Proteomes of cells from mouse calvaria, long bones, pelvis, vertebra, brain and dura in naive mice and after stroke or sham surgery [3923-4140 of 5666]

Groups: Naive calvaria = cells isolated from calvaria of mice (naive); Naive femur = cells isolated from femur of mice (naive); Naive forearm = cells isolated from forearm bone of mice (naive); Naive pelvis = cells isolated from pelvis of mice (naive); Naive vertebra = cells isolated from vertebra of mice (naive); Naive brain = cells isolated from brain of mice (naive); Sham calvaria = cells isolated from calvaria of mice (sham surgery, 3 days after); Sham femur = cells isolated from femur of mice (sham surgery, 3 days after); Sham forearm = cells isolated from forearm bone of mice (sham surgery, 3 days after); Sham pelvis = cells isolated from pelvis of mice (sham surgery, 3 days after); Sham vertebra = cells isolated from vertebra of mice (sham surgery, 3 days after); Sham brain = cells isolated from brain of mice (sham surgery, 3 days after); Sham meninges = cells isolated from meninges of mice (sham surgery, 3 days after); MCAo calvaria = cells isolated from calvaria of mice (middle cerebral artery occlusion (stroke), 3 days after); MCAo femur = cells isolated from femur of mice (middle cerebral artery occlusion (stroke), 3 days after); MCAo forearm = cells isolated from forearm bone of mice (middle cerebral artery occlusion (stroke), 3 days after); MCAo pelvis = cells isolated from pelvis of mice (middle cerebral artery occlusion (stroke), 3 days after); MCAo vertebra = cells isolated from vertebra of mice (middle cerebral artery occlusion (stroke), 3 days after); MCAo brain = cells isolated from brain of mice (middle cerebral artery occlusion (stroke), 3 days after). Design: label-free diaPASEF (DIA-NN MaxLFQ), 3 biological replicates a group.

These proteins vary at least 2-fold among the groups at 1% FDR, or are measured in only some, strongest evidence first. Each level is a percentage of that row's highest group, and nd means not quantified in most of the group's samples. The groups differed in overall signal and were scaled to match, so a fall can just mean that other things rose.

Symbol,Naive calvaria,Naive femur,Naive forearm,Naive pelvis,Naive vertebra,Naive brain,Sham calvaria,Sham femur,Sham forearm,Sham pelvis,Sham vertebra,Sham brain,Sham meninges,MCAo calvaria,MCAo femur,MCAo forearm,MCAo pelvis,MCAo vertebra,MCAo brain
Rad23a,51,100,67,78,60,29,nd,93,69,53,46,30,nd,68,53,81,57,60,48
Cygb,nd,nd,nd,nd,37,92,nd,nd,nd,nd,28,29,nd,nd,17,nd,nd,39,100
Oxa1l,72,64,54,68,87,95,nd,50,54,44,66,100,nd,47,nd,37,47,51,66
Usp31,nd,nd,nd,nd,nd,100,nd,nd,35,nd,nd,100,nd,nd,nd,nd,nd,nd,66
Srgap1,nd,nd,nd,33,nd,61,nd,38,25,nd,nd,97,nd,nd,nd,28,41,nd,100
Parvg,51,56,66,54,55,nd,30,49,64,60,54,nd,nd,38,100,59,87,65,nd
Ipcef1,nd,59,49,61,49,73,nd,58,62,66,52,100,nd,nd,63,48,39,30,89
Inppl1,nd,43,43,38,nd,22,nd,nd,nd,39,19,100,nd,nd,nd,nd,nd,nd,31
Med8,nd,84,75,100,60,nd,nd,86,84,80,68,nd,nd,nd,nd,29,29,nd,nd
Mapre1,70,78,100,79,70,62,99,93,86,68,77,69,33,80,36,92,82,69,75
Slc4a1ap,nd,68,69,70,53,nd,nd,70,69,66,45,nd,nd,nd,100,81,71,44,nd
Adh5,92,71,71,72,75,85,77,53,51,41,53,82,62,82,100,73,65,62,67
Hpd,50,nd,nd,26,28,nd,100,nd,nd,19,nd,nd,74,54,37,nd,20,22,nd
Apoa1,56,35,34,50,67,35,98,38,45,48,55,32,79,100,40,40,41,72,28
Rab11fip1,48,91,80,83,71,nd,34,93,81,100,61,nd,nd,41,83,54,64,47,nd
Snrpc,37,78,68,54,44,nd,59,89,100,75,56,24,nd,57,55,73,72,59,nd
Slc38a1,68,41,48,nd,nd,100,nd,nd,27,49,41,79,nd,nd,nd,nd,nd,nd,67
Tmem263,nd,34,36,36,40,100,nd,25,32,23,32,62,nd,nd,55,41,23,nd,91
Crtap,100,nd,41,35,65,nd,nd,nd,nd,35,48,nd,94,nd,nd,30,nd,nd,nd
Sdhaf2,nd,28,24,26,40,38,nd,34,38,34,40,44,nd,nd,100,26,33,30,56
Atad3a,52,69,62,64,97,100,45,55,59,68,81,68,56,38,57,63,64,78,70
Sugp1,nd,34,30,35,28,nd,48,34,47,42,26,nd,nd,nd,100,26,26,39,16
Tmx1,53,64,70,59,74,49,45,90,95,78,100,82,95,47,57,71,71,73,46
Tgfb3,nd,nd,nd,nd,nd,100,nd,nd,nd,nd,nd,31,nd,nd,nd,nd,nd,nd,33
Cct3,79,72,74,73,61,67,76,87,71,67,68,57,39,82,68,100,87,75,67
Dohh,nd,100,78,88,62,27,nd,84,91,86,64,38,nd,nd,65,77,71,64,48
Kcnj9,nd,nd,nd,nd,nd,100,nd,nd,nd,nd,nd,30,nd,nd,nd,nd,nd,nd,46
Nhlrc3,63,98,100,91,90,nd,58,68,77,89,73,nd,nd,nd,64,66,84,97,41
Slc43a1,95,88,68,93,78,nd,nd,51,42,43,42,nd,nd,100,39,43,44,75,nd
Gpaa1,97,27,44,51,49,65,40,52,60,46,39,52,67,37,100,46,60,57,33
Usp4,89,100,93,94,80,57,94,87,86,86,73,49,78,90,89,85,85,70,42
Casp7,22,41,38,36,30,14,47,45,49,51,51,nd,nd,33,100,42,54,37,nd
Abhd17a,nd,43,42,43,nd,90,nd,49,nd,nd,63,100,nd,nd,nd,31,40,nd,61
Msl1,nd,77,71,70,59,nd,nd,62,100,83,68,nd,nd,nd,nd,59,32,nd,nd
Gins3,38,100,76,70,51,nd,nd,67,71,67,43,nd,nd,35,68,47,43,39,nd
Septin2,57,56,65,50,60,95,53,40,39,36,53,92,100,48,54,51,55,50,85
Spata13,nd,nd,nd,nd,nd,nd,nd,nd,nd,nd,nd,nd,nd,nd,nd,nd,100,nd,26
Ano10,42,23,24,23,36,43,nd,34,43,31,42,43,100,nd,nd,33,41,41,39
Ces2e,nd,50,48,60,50,nd,nd,100,61,62,49,nd,nd,nd,20,54,50,34,nd
Fgfr1,96,34,34,28,nd,nd,100,31,31,29,nd,40,nd,95,83,64,35,41,32
Notch2,nd,62,56,65,49,nd,100,37,45,47,40,nd,nd,73,70,26,34,48,nd
Pdcd5,24,53,49,43,34,33,36,59,67,53,50,40,32,29,39,43,38,28,100
Gale,88,65,71,74,59,48,100,40,65,68,51,nd,nd,60,75,64,64,66,51
Gsta3,65,nd,nd,nd,nd,17,75,15,nd,nd,nd,nd,76,100,24,nd,23,27,nd
H2-K1,66,64,70,65,58,nd,52,62,77,91,79,nd,38,65,51,100,97,70,nd
Hmga1,57,29,26,65,52,nd,37,100,96,73,50,42,nd,69,nd,39,29,75,44
Ap5m1,nd,nd,21,nd,nd,nd,nd,26,33,32,34,nd,nd,nd,100,19,44,nd,nd
Sfswap,nd,23,19,21,21,nd,nd,21,23,22,18,nd,nd,nd,100,23,21,35,nd
Aida,nd,nd,34,50,39,84,nd,40,nd,nd,34,77,nd,nd,100,34,41,nd,71
Slirp,36,46,35,39,69,56,46,38,54,55,67,54,40,26,65,50,49,63,100
Bloc1s2,nd,73,67,66,57,57,nd,47,37,46,28,50,nd,nd,nd,38,30,36,100
Ruvbl2,93,83,85,80,70,51,80,85,69,70,61,45,70,87,68,100,94,89,48
Irf2bp2,35,77,73,72,53,nd,66,81,100,77,79,nd,nd,59,51,75,74,43,nd
Exoc8,57,62,50,56,53,100,53,45,47,41,38,77,nd,61,47,49,57,55,86
Akt1,53,66,70,58,57,59,40,50,47,58,52,30,nd,47,100,55,63,66,36
Rtf2,59,100,83,86,72,nd,30,70,61,61,61,nd,nd,58,55,56,61,37,nd
C5ar1,61,38,32,42,45,nd,86,80,80,70,92,nd,nd,100,26,96,91,93,nd
Hnrnph3,39,45,42,41,39,27,nd,43,35,40,38,34,100,55,32,46,29,44,41
Ttc19,nd,nd,26,nd,24,59,nd,nd,nd,nd,39,70,nd,nd,nd,nd,nd,nd,100
Irak1,nd,33,55,42,35,26,92,56,95,77,88,34,nd,nd,100,70,76,52,43
Chid1,nd,44,36,39,49,100,nd,31,42,39,41,94,85,nd,28,28,46,56,68
Mrpl14,nd,65,42,35,58,91,53,51,59,64,61,51,68,nd,100,21,52,65,54
Pex19,31,54,47,53,43,52,nd,66,56,52,40,87,nd,nd,39,41,36,37,100
Nek6/Nek7,100,58,74,75,71,74,nd,59,51,53,61,nd,nd,69,40,34,45,44,39
Cfap36,42,94,62,81,64,59,28,69,47,68,43,79,32,37,67,67,64,50,100
Prkar1a,51,65,61,59,50,74,51,52,53,47,48,91,57,58,49,69,56,50,100
L3hypdh,48,37,45,44,46,nd,64,67,100,83,97,nd,nd,nd,48,65,47,45,nd
Ccdc6,100,43,35,35,28,36,nd,35,30,35,30,55,46,44,47,40,28,33,62
Dhx36,65,34,61,46,39,54,100,33,39,41,45,nd,nd,nd,25,49,44,31,31
Zfand2b,35,84,65,89,51,57,nd,86,71,70,51,100,nd,34,50,49,51,31,59
Gfpt1,69,50,59,54,52,49,93,73,75,69,62,37,59,49,100,51,56,66,27
Pdk1,nd,41,36,49,64,97,83,38,39,41,54,100,74,nd,45,41,40,49,73
Nsun7,nd,nd,nd,nd,nd,nd,nd,nd,23,nd,nd,nd,nd,nd,nd,nd,nd,nd,100
Mtx3,nd,nd,nd,nd,nd,100,nd,nd,nd,nd,35,82,nd,nd,nd,nd,nd,nd,60
Etfrf1,nd,nd,nd,nd,100,nd,nd,20,30,38,62,nd,nd,nd,nd,nd,nd,70,39
Pram1,46,60,60,60,41,nd,60,67,89,69,72,nd,nd,47,100,58,53,53,nd
Ntpcr,nd,29,28,31,23,nd,nd,28,30,39,29,21,nd,nd,100,29,31,26,22
Ppat,100,74,78,79,76,69,71,80,71,65,60,39,nd,83,80,72,74,66,38
Fbln5,43,nd,nd,nd,28,nd,80,nd,nd,nd,16,nd,100,nd,nd,nd,nd,45,nd
Ubap2,100,69,59,74,51,nd,42,88,97,75,50,nd,nd,64,63,78,53,37,31
Npl,45,61,67,69,59,41,50,54,47,60,42,31,51,29,100,61,66,52,55
Cutc,nd,61,64,66,66,51,88,51,55,39,48,69,nd,100,55,86,84,75,30
Ppp1r12b,nd,nd,nd,nd,37,36,nd,nd,nd,nd,29,100,nd,nd,nd,nd,nd,67,80
Phf3,38,71,59,67,42,32,87,63,82,66,50,nd,nd,nd,100,71,52,43,nd
Htra3,nd,60,52,64,88,50,nd,66,59,58,57,23,nd,nd,44,72,68,100,56
Ccdc43,49,51,53,48,55,55,nd,45,40,40,40,65,nd,nd,27,40,51,43,100
Stx3,nd,34,41,37,32,30,nd,42,53,59,61,52,100,31,49,43,38,42,41
Tsc22d4,66,88,83,81,68,47,nd,100,92,83,63,48,nd,57,89,58,76,52,36
Snap29,37,67,67,56,43,50,27,67,56,57,40,58,nd,24,43,35,39,28,100
Psma7,76,69,78,75,65,67,58,85,58,57,56,61,33,100,30,97,100,83,81
Pet117,nd,38,41,39,58,91,nd,29,25,43,51,62,nd,nd,55,21,42,42,100
Iqsec3,nd,nd,nd,nd,nd,36,nd,20,nd,nd,nd,33,nd,nd,36,34,38,100,37
Slc12a9,35,49,45,45,47,65,nd,24,46,38,41,100,71,37,32,34,33,38,43
Lyst,36,49,54,51,61,60,nd,79,100,85,74,76,nd,43,66,55,75,60,52
Jup,nd,nd,nd,nd,nd,48,nd,nd,nd,nd,24,29,100,59,nd,nd,nd,44,34
Ganab,93,58,66,64,75,65,75,74,75,79,84,66,100,75,46,59,70,72,54
Glo1,39,65,63,64,59,85,34,40,47,43,43,63,62,42,43,49,43,34,100
Ttc7b,nd,nd,nd,nd,24,100,nd,nd,nd,23,30,65,nd,nd,nd,nd,nd,nd,63
Dagla,nd,nd,nd,nd,nd,100,nd,nd,nd,nd,36,99,nd,nd,nd,nd,nd,nd,91
Sts,87,60,54,52,65,41,98,64,56,62,83,29,100,66,52,75,64,69,38
Lpcat3,100,nd,30,nd,75,nd,59,79,71,64,80,41,96,96,nd,63,61,92,nd
Exoc7,41,49,48,49,42,91,63,48,44,45,41,89,nd,42,55,51,49,45,100
Herc4,57,34,40,36,38,45,27,36,33,36,35,33,nd,83,100,39,43,44,26
Trappc11,48,31,32,23,25,73,nd,41,56,44,28,85,nd,nd,100,65,57,59,51
Sgca,nd,nd,23,nd,100,nd,nd,nd,24,19,78,nd,nd,nd,nd,nd,nd,94,nd
Bcs1l,51,nd,50,nd,60,100,nd,26,50,47,61,85,91,nd,70,42,58,53,69
Ppp4r3b,nd,18,20,18,16,nd,nd,13,16,16,11,nd,nd,nd,100,19,14,18,nd
Dync1i2,44,69,59,55,50,65,47,61,69,57,64,100,59,55,50,65,55,46,98
Ddx1,84,81,80,79,75,50,72,95,98,86,88,62,87,75,100,84,91,88,40
Cog7,nd,44,52,43,43,27,nd,52,45,55,38,30,nd,nd,100,40,54,41,23
Sec14l4,nd,38,nd,nd,nd,50,nd,47,26,nd,nd,91,nd,nd,nd,44,58,nd,100
Utrn,33,53,51,49,60,33,60,43,49,46,52,42,100,45,49,44,38,45,35
Tle5,nd,nd,nd,nd,nd,nd,nd,47,100,65,45,nd,nd,nd,90,34,nd,nd,57
Gp1bb,82,100,93,85,87,nd,30,99,54,98,68,nd,nd,nd,37,81,59,72,nd
Aamp,73,54,44,53,36,43,100,40,45,46,49,49,nd,nd,65,53,58,29,31
Dpf2,64,81,78,77,55,nd,75,100,94,90,62,29,48,40,75,59,63,55,26
Bcl10,70,75,79,82,79,nd,nd,98,77,100,60,nd,nd,91,93,98,88,85,38
Polr2b,85,41,52,52,47,41,66,52,52,51,53,44,100,76,91,55,61,56,27
Ndufaf5,nd,nd,nd,33,73,81,nd,nd,42,43,52,73,nd,nd,55,nd,34,45,100
Clec11a,29,nd,20,nd,nd,nd,100,nd,nd,19,nd,nd,75,52,29,nd,nd,33,nd
Zc3h15,59,100,83,94,77,31,62,59,73,71,66,43,nd,67,79,69,51,64,41
Gfm2,nd,39,41,26,61,28,nd,49,47,50,70,36,nd,nd,100,32,45,61,35
Snx27,47,63,49,52,52,91,83,58,60,53,55,100,nd,62,53,60,48,41,70
Rbmx,50,86,74,79,58,23,62,100,98,82,69,50,66,56,57,75,60,45,71
Pfdn4,nd,60,47,31,33,44,22,73,58,59,48,97,nd,39,27,52,56,37,100
Prmt9,nd,86,90,59,77,nd,nd,68,87,78,61,76,nd,nd,nd,98,100,69,24
Cnst,nd,46,44,47,67,50,nd,30,38,40,42,52,nd,nd,100,37,26,29,49
Htra2,52,46,42,46,60,36,48,60,56,52,62,40,27,45,100,50,55,57,50
Gxylt2,55,nd,nd,nd,28,nd,nd,nd,nd,nd,nd,nd,100,nd,nd,nd,nd,nd,nd
Echdc3,nd,nd,34,nd,42,nd,27,nd,80,50,54,nd,nd,nd,100,47,43,98,nd
Yif1b,69,nd,63,nd,64,100,nd,23,nd,nd,36,nd,nd,nd,nd,nd,nd,67,nd
Fip1l1,48,58,67,62,52,30,nd,85,73,72,56,42,nd,100,73,46,54,49,42
Mlip,nd,nd,nd,nd,nd,35,nd,nd,nd,nd,nd,100,nd,nd,nd,nd,nd,nd,79
Smg1,nd,nd,nd,nd,nd,24,nd,nd,nd,100,93,nd,nd,nd,nd,58,73,nd,42
Yme1l1,32,65,55,58,75,42,38,62,62,67,61,31,40,37,100,53,50,61,50
Rpl7l1,48,33,42,42,19,nd,nd,72,65,100,48,76,nd,nd,73,37,58,64,nd
Lap3,48,63,61,66,78,83,46,51,62,61,77,72,53,45,61,66,64,63,100
Gata1,55,84,62,80,48,nd,nd,100,75,66,46,nd,nd,nd,37,42,46,38,nd
Nudt19,75,66,71,66,64,44,nd,51,72,64,83,27,100,nd,39,69,70,83,39
Tbc1d20,nd,nd,95,nd,74,nd,nd,26,69,48,100,nd,nd,nd,nd,nd,nd,nd,52
Col4a2,nd,nd,30,nd,18,21,nd,21,29,nd,14,26,100,nd,nd,26,15,90,17
Tbca,48,69,54,56,50,41,43,64,60,59,58,76,26,49,46,79,65,44,100
Selplg,nd,47,38,49,37,nd,61,55,85,82,100,nd,nd,34,36,44,56,54,nd
Cggbp1,41,100,82,82,59,nd,68,100,87,88,69,nd,nd,44,40,69,64,52,nd
Ehmt1,nd,22,22,18,22,nd,nd,34,34,29,28,nd,nd,nd,100,21,25,23,nd
Clstn1,nd,33,nd,nd,nd,65,92,39,nd,nd,nd,97,100,nd,nd,nd,nd,36,75
Psma5,74,77,87,74,72,62,49,50,64,58,54,44,39,69,80,91,100,66,91
Nufip2,nd,85,50,71,51,nd,nd,100,75,59,66,28,nd,nd,56,64,55,40,43
Terf2,71,72,79,76,59,nd,nd,83,100,76,65,30,nd,31,93,57,54,62,nd
H6pd,44,38,47,43,54,nd,59,43,45,48,55,22,44,53,100,50,45,54,nd
Degs1,nd,46,76,74,62,65,nd,64,60,72,100,37,nd,nd,nd,83,64,87,nd
Pdpk1,44,55,46,55,43,100,nd,58,61,58,40,76,nd,24,32,51,40,47,83
Prpf3,81,92,79,84,71,nd,60,100,87,71,63,33,81,68,76,79,62,54,23
Cdc123,40,90,93,84,58,nd,nd,100,54,69,64,nd,nd,nd,83,66,78,69,52
Kif4,58,100,83,95,69,nd,57,88,87,77,58,nd,nd,nd,93,73,57,42,nd
Coq8b,26,33,45,37,45,49,44,45,48,79,65,78,100,35,46,40,40,44,50
Arhgap1,80,52,70,54,61,100,80,60,61,63,59,75,42,77,71,61,69,59,84
Vgf,nd,nd,nd,nd,nd,36,nd,nd,nd,nd,nd,61,nd,nd,nd,nd,nd,nd,100
Retreg2,nd,35,39,33,31,100,nd,18,35,40,34,47,nd,nd,65,25,31,27,48
Far1,94,56,85,81,76,48,43,77,82,78,65,29,65,83,92,88,92,100,82
mt-Nd2,28,nd,nd,nd,100,80,nd,nd,nd,nd,61,57,nd,nd,nd,nd,nd,78,64
Cacnb1,nd,nd,nd,nd,55,95,nd,nd,nd,nd,38,81,nd,nd,nd,nd,nd,66,100
Traf3ip3,32,50,46,54,39,nd,24,54,45,56,41,nd,nd,41,100,48,48,39,nd
Nipsnap3b,59,33,44,37,68,100,43,39,35,41,62,53,74,24,57,39,37,72,57
Glod4,54,72,68,66,67,89,48,76,71,70,61,100,40,64,68,73,65,58,100
Rp2,62,69,71,80,90,51,52,84,67,82,76,67,37,49,100,83,80,79,55
Ahi1,nd,nd,nd,nd,nd,100,nd,nd,nd,nd,nd,nd,nd,nd,nd,nd,nd,nd,35
Rabgef1,nd,67,62,84,74,85,nd,54,54,55,42,100,nd,nd,45,41,50,42,97
Ppt2,nd,nd,28,23,32,nd,100,38,48,55,46,nd,nd,nd,66,22,47,nd,nd
Il1r2,36,44,42,37,38,nd,nd,78,56,71,45,nd,nd,87,85,94,100,88,nd
Polr2i,45,85,72,70,56,nd,nd,51,44,50,33,nd,47,40,100,62,55,49,43
Slmap,76,58,49,53,65,91,nd,71,68,69,83,93,70,nd,40,60,57,100,91
Rps19bp1,nd,65,43,46,36,nd,nd,67,58,68,34,nd,nd,nd,100,67,53,41,nd
Thap11,58,65,58,76,46,nd,31,34,44,54,29,nd,nd,nd,100,49,31,33,nd
Syf2,51,100,79,82,62,nd,nd,86,63,64,53,nd,nd,36,87,61,48,41,nd
Lrrc8a,nd,nd,nd,nd,31,100,nd,nd,nd,nd,23,81,nd,nd,nd,nd,22,25,65
Cldnd1,nd,nd,26,nd,nd,92,nd,nd,nd,33,36,100,nd,nd,nd,nd,nd,nd,89
Ireb2,nd,40,37,38,70,67,nd,65,42,nd,18,nd,nd,nd,nd,60,nd,27,100
Arl8b,39,33,39,43,52,96,69,46,36,44,61,82,100,40,70,35,44,47,65
Nol10,nd,54,45,41,38,nd,nd,66,57,44,57,nd,nd,48,100,60,47,40,nd
B3gnt8,nd,nd,33,nd,nd,nd,nd,58,36,nd,68,nd,nd,nd,100,39,81,nd,nd
Aco1,38,43,44,44,49,100,44,47,48,45,47,70,51,44,68,51,53,47,66
Hdac7,nd,42,34,30,26,nd,nd,80,93,92,100,nd,nd,nd,19,78,49,nd,nd
Gng13,nd,nd,nd,nd,nd,40,nd,nd,nd,nd,nd,93,nd,nd,nd,nd,nd,nd,100
Rprd1a/Rprd1b,95,66,93,72,78,25,61,58,100,60,64,nd,88,83,82,66,86,72,41
Bnip3l,45,100,79,80,66,52,75,65,82,74,76,70,31,27,41,53,53,34,47
Dnajb1,50,100,75,97,67,56,45,85,66,71,52,58,nd,37,52,61,56,43,76
Sp2,nd,nd,nd,nd,nd,nd,nd,100,79,nd,nd,nd,nd,nd,nd,nd,25,nd,nd
Aatf,nd,90,82,77,65,nd,nd,100,78,64,61,44,nd,nd,86,69,71,74,nd
Borcs5,nd,25,nd,nd,nd,72,nd,47,39,37,31,73,nd,nd,100,nd,62,nd,71
Sirt5,nd,nd,48,nd,57,81,nd,28,nd,37,47,48,100,nd,nd,28,28,44,77
Ilf2,100,81,82,83,76,44,90,77,83,87,78,51,73,65,64,55,80,68,45
Taf7,nd,86,74,100,80,nd,nd,94,81,67,54,34,nd,nd,nd,51,39,39,nd
Map2k2,39,45,44,40,43,45,53,70,54,42,41,100,nd,63,45,52,51,39,55
Dhrs13,nd,82,84,100,74,nd,nd,48,54,60,24,nd,nd,nd,nd,nd,nd,nd,nd
Ndufaf7,nd,47,47,42,78,83,nd,38,31,51,54,77,nd,nd,100,54,52,60,80
Akap10,nd,63,53,49,41,100,99,48,49,57,47,87,nd,61,42,50,47,37,75
Pdcd11,55,40,59,51,45,18,nd,49,48,55,39,nd,48,53,100,44,76,83,37
Abcb8,nd,nd,37,28,95,100,nd,38,37,43,48,73,nd,nd,nd,nd,46,90,100
Retreg3,61,45,58,45,55,66,nd,61,34,42,60,100,nd,nd,nd,38,60,62,77
Zbtb7a,56,62,71,69,68,nd,50,87,97,76,80,30,64,71,nd,95,100,73,33
Iba57,nd,35,40,47,80,100,nd,58,50,52,51,74,nd,nd,nd,32,38,63,67
Cblb,nd,33,23,35,59,nd,nd,20,40,38,28,nd,nd,nd,100,72,51,29,65
Acbd5,33,50,45,46,46,58,30,41,44,67,55,61,nd,nd,77,41,38,55,100
Slc44a2,38,44,38,39,46,82,nd,47,41,39,50,90,74,43,67,49,43,59,100
Dnajc16,60,96,92,50,59,100,nd,69,40,42,32,87,nd,38,30,41,44,40,46
Raph1,nd,nd,nd,nd,nd,82,nd,nd,nd,26,nd,100,nd,nd,nd,nd,nd,nd,94
Mrpl46,48,62,65,70,100,74,31,46,41,77,69,45,nd,36,40,55,68,73,70
Slc6a9,nd,nd,nd,nd,34,92,nd,35,26,nd,59,100,nd,nd,nd,24,nd,nd,59
Rab24,68,nd,nd,42,38,68,63,58,52,46,53,100,58,nd,44,50,33,44,53
Actl6b,nd,nd,nd,nd,nd,15,nd,nd,nd,39,44,100,nd,nd,nd,32,nd,nd,12
Eif2s3y,nd,39,49,45,59,nd,nd,100,98,79,65,nd,nd,nd,nd,74,67,67,nd
Stk11ip,nd,78,100,nd,nd,nd,nd,nd,nd,nd,23,nd,nd,nd,nd,nd,nd,80,nd
Mroh1,nd,37,54,36,nd,52,nd,53,52,48,49,60,nd,nd,92,53,100,64,24
Pwp2,32,35,41,30,31,nd,46,43,33,40,37,nd,nd,48,100,51,56,46,nd
Vcpip1,37,54,50,57,42,82,56,60,53,54,40,100,42,22,80,46,47,45,80
Cr1l,43,50,43,46,45,37,58,50,54,56,59,35,100,41,65,53,48,43,52
Tbc1d10c,50,92,43,49,41,100,nd,36,34,35,37,nd,nd,nd,45,40,69,35,nd